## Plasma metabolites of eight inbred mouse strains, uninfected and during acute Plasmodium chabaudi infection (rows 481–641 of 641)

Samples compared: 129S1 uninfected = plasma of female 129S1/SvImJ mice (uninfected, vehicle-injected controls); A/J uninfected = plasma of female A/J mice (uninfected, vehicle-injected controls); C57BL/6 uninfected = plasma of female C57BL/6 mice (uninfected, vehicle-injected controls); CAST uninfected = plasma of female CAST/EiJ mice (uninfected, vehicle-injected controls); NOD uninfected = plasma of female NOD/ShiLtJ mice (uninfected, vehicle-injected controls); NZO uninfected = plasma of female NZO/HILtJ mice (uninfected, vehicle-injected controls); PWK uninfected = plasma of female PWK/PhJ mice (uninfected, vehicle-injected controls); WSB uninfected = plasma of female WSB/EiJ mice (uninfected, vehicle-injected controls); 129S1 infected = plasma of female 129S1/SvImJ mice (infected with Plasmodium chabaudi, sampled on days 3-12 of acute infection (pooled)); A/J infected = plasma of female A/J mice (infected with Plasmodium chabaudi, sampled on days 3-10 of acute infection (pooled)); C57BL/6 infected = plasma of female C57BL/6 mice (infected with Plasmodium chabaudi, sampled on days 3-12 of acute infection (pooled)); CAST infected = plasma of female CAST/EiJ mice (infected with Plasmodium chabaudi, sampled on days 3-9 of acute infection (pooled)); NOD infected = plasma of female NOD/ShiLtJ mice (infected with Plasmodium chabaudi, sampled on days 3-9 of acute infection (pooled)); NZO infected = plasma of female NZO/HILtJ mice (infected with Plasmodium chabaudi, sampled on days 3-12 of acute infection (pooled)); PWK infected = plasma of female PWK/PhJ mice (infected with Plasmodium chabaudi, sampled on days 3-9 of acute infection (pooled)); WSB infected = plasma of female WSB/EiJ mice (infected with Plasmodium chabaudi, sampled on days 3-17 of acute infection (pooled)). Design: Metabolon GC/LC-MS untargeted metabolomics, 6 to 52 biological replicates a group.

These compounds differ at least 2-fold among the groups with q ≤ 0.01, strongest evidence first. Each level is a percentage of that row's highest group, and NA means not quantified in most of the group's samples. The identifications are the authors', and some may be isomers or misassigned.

molecule	129S1 uninfected	A/J uninfected	C57BL/6 uninfected	CAST uninfected	NOD uninfected	NZO uninfected	PWK uninfected	WSB uninfected	129S1 infected	A/J infected	C57BL/6 infected	CAST infected	NOD infected	NZO infected	PWK infected	WSB infected
FA 22:4	53	84	42	53	78	40	52	38	55	100	71	67	77	43	69	52
CAR 20:2 (tentative)	57	75	47	48	87	67	34	40	69	100	79	94	89	87	63	41
CAR 18:0	31	34	22	26	26	44	42	37	30	46	44	45	32	60	100	34
Indole-3-carboxylic acid	54	100	85	59	54	98	69	32	46	72	53	59	52	73	64	43
Urea	48	34	45	51	40	48	52	40	40	40	55	92	53	40	100	42
Phenol glucuronide	34	25	55	84	31	100	65	36	37	23	16	78	34	61	36	18
PE 16:0/18:2	67	39	34	58	34	89	51	78	82	59	76	46	65	100	77	66
CAR 14:1 (tentative)	43	61	34	22	50	72	65	54	50	100	52	56	59	78	73	51
Taurocholic acid	34	36	18	24	8	8	9	26	51	100	70	71	22	46	47	36
2-Hydroxyisocaproic acid	43	53	78	41	47	77	58	31	36	53	100	46	48	65	42	38
2'-O-Methylcytidine	46	73	49	67	56	51	81	77	61	71	56	82	58	60	85	100
Indoxyl sulfate	42	48	100	38	40	38	62	43	41	48	67	40	41	38	85	43
Proline	59	63	82	95	81	67	67	46	79	74	89	80	100	75	97	56
PG 18:0/18:1	76	60	19	17	35	100	22	79	72	49	40	17	66	59	19	66
Galactonic acid	30	41	100	38	45	21	31	36	34	43	93	39	42	22	57	35
PE 18:2/20:4 (tentative)	76	60	47	75	52	98	90	100	58	38	46	56	57	68	98	68
Dopamine 3-O-sulfate	63	36	38	36	36	69	34	35	75	36	40	35	37	100	44	40
N-Methylproline	46	59	100	50	88	48	53	39	55	55	100	53	82	65	86	46
Lysine	47	71	75	97	72	56	64	53	61	68	80	99	85	62	100	54
Threonine	53	63	71	83	76	54	56	47	70	82	83	64	100	57	78	55
Phenylpyruvic acid	40	53	100	33	52	52	28	27	44	80	59	47	77	48	37	38
2-Hydroxybutyric acid or 2-Hydroxyisobutyric acid	60	53	69	61	81	36	33	76	60	100	92	88	91	35	83	86
MG 17:1 (tentative)	56	54	21	20	68	97	19	20	85	75	59	55	67	100	23	39
Glycine	68	84	100	66	76	59	60	48	88	77	91	59	89	71	87	58
Cystine	29	52	27	39	20	17	28	42	28	30	30	41	31	18	100	48
Sphinganine 1-phosphate	66	57	47	38	79	65	91	51	98	89	75	59	100	77	90	76
1-Carboxyethylvaline	32	53	54	47	84	59	58	26	38	46	42	58	100	44	57	47
Gentisic acid	57	69	93	100	59	56	49	18	44	6	59	82	36	44	42	40
N1-Acetylspermidine	38	36	34	28	31	58	25	27	66	61	81	55	51	100	53	42
4-Hydroxybenzaldehyde	22	17	58	17	68	100	17	17	56	48	58	37	57	82	70	17
MG 18:2	56	74	30	74	94	45	17	61	75	85	68	100	86	71	49	57
3-Amino-2-piperidone	13	13	16	14	14	100	13	13	15	14	15	14	16	73	15	13
Ribulonic acid or Xylulonic acid (tentative)	13	88	58	34	62	54	75	34	67	70	49	41	55	60	100	39
1-Pyrroline-5-carboxylic acid	54	45	55	85	51	59	13	15	54	40	100	74	87	81	71	34
cAMP	70	78	72	48	77	92	100	82	72	82	70	47	98	78	96	92
Betaine	50	77	84	91	83	53	85	63	52	67	71	81	87	52	100	64
Ethyl glucuronide	15	12	26	61	74	61	12	12	12	11	13	81	17	100	13	83
Octadecadienedioic acid (tentative)	42	58	34	63	65	50	52	86	45	100	69	96	87	52	73	91
Glucuronic acid	57	87	57	43	67	49	51	72	95	89	67	56	97	48	100	84
12-HETE	55	100	59	48	80	81	25	44	56	96	61	32	64	70	25	61
Methyl indole-3-acetate	58	47	100	37	85	58	18	43	34	31	40	30	42	25	53	23
FA 17:1	62	72	39	29	82	51	42	75	57	82	67	51	100	53	58	68
Arabinose	55	3	25	50	3	52	45	36	55	27	45	38	45	100	56	41
3-Methyladipic acid	43	13	57	13	76	12	21	13	75	100	43	58	48	27	71	13
FA 22:3	25	48	26	15	72	14	60	18	81	81	65	79	100	31	46	42
alpha-Tocopherol	67	56	47	14	46	18	10	11	75	82	62	54	67	100	13	55
1-Ribosylimidazoleacetic acid (tentative)	43	64	80	89	65	100	46	27	57	45	59	49	61	81	79	34
N-Formylphenylalanine	50	38	28	29	28	89	29	28	31	47	46	34	98	100	31	28
FA 12:0	68	59	37	36	57	58	39	100	48	65	52	60	54	63	45	91
2'-Deoxycytidine	53	53	47	41	49	55	59	47	93	79	71	63	70	100	73	77
5-Methyl-2'-deoxycytidine	59	45	77	59	35	56	30	44	100	56	87	63	57	79	73	63
FA 22:3 (tentative)	18	33	19	17	46	42	91	16	18	63	42	16	18	57	100	17
Phenylacetylglycine	39	65	73	31	42	48	73	44	48	73	100	32	59	60	82	44
CAR 18:1;DC (tentative)	48	91	71	66	58	75	73	50	46	87	100	76	73	68	71	51
Cytidine	58	90	54	59	54	54	100	79	69	67	50	52	50	69	94	96
N6-Succinyladenosine	28	56	21	21	23	40	46	36	46	86	29	100	54	72	88	51
N-Acetylglycine	55	100	59	8	50	60	7	19	45	82	67	7	46	36	49	8
1-Carboxyethylisoleucine	32	57	59	40	90	61	55	26	45	54	32	50	100	47	68	47
myo-Inositol	57	61	74	63	100	82	62	58	88	73	87	80	100	82	79	36
Gulonic acid (tentative)	53	100	49	47	75	36	45	44	71	90	39	48	97	36	75	55
N-Palmitoyltaurine	40	78	43	33	44	75	62	96	46	90	64	34	60	71	73	100
Retinal	73	71	62	54	86	69	70	33	72	60	100	37	62	69	75	35
2-Furoylglycine	25	26	61	64	26	100	66	26	27	27	31	46	29	47	31	27
4-Hydroxyphenylpyruvic acid	46	45	77	35	53	65	23	26	72	61	61	55	69	100	34	49
FA 19:1	67	69	40	40	75	54	52	100	61	83	65	71	80	52	74	98
ADMA or SDMA	45	65	66	68	72	60	65	52	73	78	90	88	84	88	100	59
Heme	53	59	45	55	74	92	95	49	16	17	25	25	33	36	100	22
N2,N2-Dimethylguanosine	88	100	83	78	86	93	75	66	49	36	41	28	27	55	25	82
2-Hydroxylauric acid	61	57	54	45	55	64	17	100	50	75	58	63	74	66	65	94
CAR 17:0 (tentative)	46	41	25	40	40	38	53	44	55	71	45	69	46	56	100	37
7alpha-Hydroxy-3-oxo-4-cholestenoic acid	58	55	93	66	55	100	56	59	64	38	74	37	53	66	30	63
Tiglylcarnitine	50	74	42	67	88	82	74	51	46	76	52	83	83	71	100	70
Hexadecanedioic acid	33	70	32	32	59	58	43	58	32	100	60	45	59	62	60	66
3-Hydroxyoctanoic acid	40	65	47	33	77	46	83	89	48	94	57	69	67	42	100	79
Nicotinamide	48	100	43	52	92	66	55	75	36	59	31	30	60	43	46	50
LPE 18:2 (tentative)	61	51	63	54	64	100	33	68	57	42	60	60	61	78	45	74
2-(4-Hydroxyphenyl)propionic acid	88	57	95	75	55	85	61	45	55	15	48	66	31	69	100	52
PC 18:2/18:2	78	51	70	81	72	100	43	65	60	41	53	59	71	68	43	65
Sphinganine	53	41	38	44	64	65	100	63	62	55	56	46	74	73	79	81
Arabitol or Xylitol	60	74	43	100	65	65	61	67	64	49	44	79	80	61	53	75
S-Sulfocysteine	59	100	87	56	59	36	51	82	60	78	80	63	56	35	57	67
Caffeic acid sulfate	27	22	66	100	23	44	44	15	30	11	37	52	35	42	23	26
14-HDoHE or 17-HDoHE	55	99	51	55	82	72	24	69	54	100	65	43	60	77	32	61
Sphingosine	45	42	35	41	50	62	100	53	39	31	36	38	42	52	48	69
CAR 16:0	49	76	39	34	50	84	44	55	56	100	65	64	59	93	54	48
2-Hydroxyglutaric acid	76	99	100	58	77	70	80	87	60	66	82	49	65	50	80	93
Malonic acid	20	90	20	23	15	13	13	16	23	100	21	22	22	10	27	23
Uridine	80	100	58	92	91	81	79	88	65	55	41	78	62	81	75	92
CAR 14:0	40	52	31	27	39	80	64	73	42	86	47	90	45	75	100	69
4-Acetamidobutanoic acid	41	54	65	53	68	83	54	51	53	82	73	69	100	81	67	63
LPC 20:4 (tentative)	53	91	90	36	77	100	83	42	53	82	65	45	68	89	81	44
Adenosine	24	67	63	58	57	76	79	54	67	71	100	57	91	79	90	55
SM 18:0;O2/14:0 (tentative)	51	38	38	39	37	63	39	38	70	45	43	38	39	40	100	40
Dihydroorotic acid	62	35	66	82	50	42	31	60	63	84	99	51	100	64	35	86
CAR 12:0	56	67	37	32	57	84	81	75	56	98	57	75	59	89	100	68
gamma-Glutamylglutamic acid	69	100	70	47	73	73	73	63	72	63	56	38	64	73	74	81
3-Hydroxyhexanoic acid	40	66	43	35	58	40	71	70	50	100	58	62	59	34	94	71
Thyroxine	81	80	100	42	96	78	77	66	71	55	87	27	59	67	42	66
FA 20:1	76	81	46	49	79	59	85	100	53	66	65	79	61	48	91	93
Threonic acid	83	99	88	36	69	54	50	54	100	67	67	42	95	57	86	67
Biopterin	58	52	65	81	79	86	63	23	78	75	79	69	75	100	74	56
5,6-Dihydrouracil	38	51	42	39	36	40	43	32	76	44	56	47	38	100	49	44
N-Acetylglucosamine or N-Acetylgalactosamine	30	45	60	30	69	29	50	44	49	82	84	32	56	74	100	41
N-Linoleoyltaurine (tentative)	64	80	49	64	71	51	88	92	55	100	62	73	79	49	92	88
N1-Methyl-2-pyridone-5-carboxamide	54	48	57	58	40	94	71	34	45	32	52	86	43	48	100	43
Guanidoacetic acid	57	94	100	72	76	94	49	51	88	78	76	35	89	85	51	70
N-Acetylaspartic acid	58	57	58	58	64	48	100	57	46	36	42	43	57	49	70	66
CAR 18:0;DC (tentative)	31	100	59	31	44	33	85	40	31	74	71	62	66	33	86	42
PC 18:1/18:2 (tentative)	90	69	100	82	54	99	43	42	100	62	61	62	86	74	46	47
2-Hydroxyisovaleric acid	80	66	71	47	41	41	51	74	81	90	100	61	40	45	84	69
1-Carboxyethylphenylalanine	38	62	70	68	64	79	40	33	60	83	64	100	90	89	55	55
FA 16:1;DC (tentative)	46	71	47	49	57	76	51	73	43	100	71	60	65	77	58	86
FA 18:3	72	81	44	54	100	58	57	98	60	89	66	89	93	63	65	89
Pyridoxal	43	62	70	58	62	80	46	39	50	60	59	48	60	100	42	47
4-Hydroxyphenylacetic acid	79	84	74	100	56	90	39	28	61	79	70	68	82	95	63	39
1-Methylnicotinamide	32	48	60	61	61	100	20	91	26	31	50	71	63	40	34	65
4-Hydroxyphenylacetic acid sulfate	63	100	59	36	70	67	22	36	53	94	55	64	76	78	37	43
MG 18:1	60	66	43	40	68	87	25	52	77	96	68	74	83	100	63	63
4-Hydroxybutyric acid	54	61	57	100	76	96	100	86	67	53	39	58	55	83	68	94
Octadecenedioic acid (tentative)	44	59	66	76	63	78	46	59	45	81	100	84	75	71	71	72
1-Carboxyethylleucine	39	66	63	59	83	77	48	32	54	61	50	56	100	58	56	47
Indoleacetic acid	69	48	88	100	79	91	49	41	56	52	51	71	82	80	72	58
LPG 18:1 (tentative)	35	70	72	27	29	94	28	56	72	43	72	26	75	90	33	100
Arabonic acid or Xylonic acid	37	100	32	35	34	37	40	33	35	38	27	27	35	27	62	38
alpha-Ketoglutaramate (tentative)	33	48	42	43	34	35	42	46	51	71	60	64	51	38	100	60
Linoleic acid	75	78	48	57	100	57	57	86	62	89	76	92	96	59	83	82
Ribonic acid	72	67	58	81	43	41	68	68	63	56	46	70	58	44	100	84
Oleic acid or Vaccenic acid	69	89	54	38	88	77	65	100	61	99	91	69	90	79	95	94
Sphingosine 1-phosphate	81	75	70	50	91	87	100	74	98	72	77	47	90	82	87	77
Isovaleric acid	69	47	48	64	71	53	55	61	57	64	57	100	75	46	67	89
12-HHTrE	39	21	24	100	56	23	71	45	32	23	37	69	24	77	45	97
Glutamic acid	46	87	68	83	55	67	86	75	57	67	66	69	57	64	100	81
AMP	29	75	38	43	100	65	67	60	31	35	35	35	61	44	50	45
2-Aminoheptanoic acid	78	92	87	82	73	64	58	43	67	77	100	71	77	56	72	65
Undecanedioic acid	29	54	57	100	43	68	59	30	60	52	54	99	60	66	72	60
Palmitic acid	72	86	58	50	85	78	56	100	65	86	78	74	78	72	74	94
PC 18:2/18:3 (tentative)	100	73	70	81	70	91	44	73	80	69	80	68	89	88	52	66
3-(4-Hydroxyphenyl)lactic acid	61	68	99	48	75	70	39	59	74	82	100	79	89	88	68	69
2-Hydroxy-3-methylvaleric acid	67	59	71	31	45	69	58	51	72	66	100	49	43	50	59	57
Tetradecanedioic acid	49	72	51	44	70	100	54	87	45	89	63	59	71	78	65	87
Arginine	63	76	76	100	82	84	63	66	62	41	58	75	75	71	57	71
Glycerol 3-phosphate	72	92	64	59	100	83	77	51	54	55	54	44	73	66	62	49
CAR 15:0 (tentative)	54	56	40	43	58	65	53	64	63	86	64	100	71	78	100	55
MG 14:0	38	22	18	84	73	23	15	53	78	92	67	92	81	87	18	100
Carboxyethyl-GABA	69	65	56	65	100	71	39	41	79	69	66	56	76	80	50	41
Spermidine	54	54	62	66	64	69	99	76	45	41	48	62	46	59	100	93
Succinic acid	59	71	62	69	100	93	62	38	59	76	50	53	73	77	51	53
Phenylacetylglutamine	36	38	41	39	38	39	100	39	40	62	68	38	41	52	94	41
1-Carboxyethyltyrosine	41	50	88	56	53	80	47	31	58	64	66	100	78	89	53	54
N-Stearoyltaurine	71	60	54	40	61	76	67	74	72	83	90	54	71	75	94	100
Gluconic acid	63	99	75	48	65	45	31	47	79	100	65	56	82	62	68	58
LPI 20:4 (tentative)	76	100	74	52	82	92	79	69	65	70	45	50	63	67	75	71
Erythritol	62	63	52	21	60	74	47	21	53	40	50	55	51	66	100	33
Inosine	77	100	45	41	55	49	81	37	58	32	33	56	42	36	44	46
Aspartic acid	41	78	51	100	55	54	56	53	48	64	53	60	55	54	70	63
4-Pyridoxic acid	49	67	58	68	59	80	100	42	48	72	60	64	47	68	76	47
Pimelic acid	38	100	44	71	40	38	28	26	37	44	24	33	34	28	34	34
3-Hydroxybutyric acid	45	75	19	24	24	29	31	53	29	100	25	40	20	22	59	64
MG 16:0	32	54	57	66	53	55	31	87	72	100	89	97	83	83	65	84
13-HODE or 9-HODE	60	85	45	83	72	100	74	92	59	69	56	60	65	60	49	99
Cer 18:1;O2/14:0 or Cer 16:1;O2/16:0 (tentative)	45	47	43	84	45	56	44	44	45	45	48	51	47	45	100	45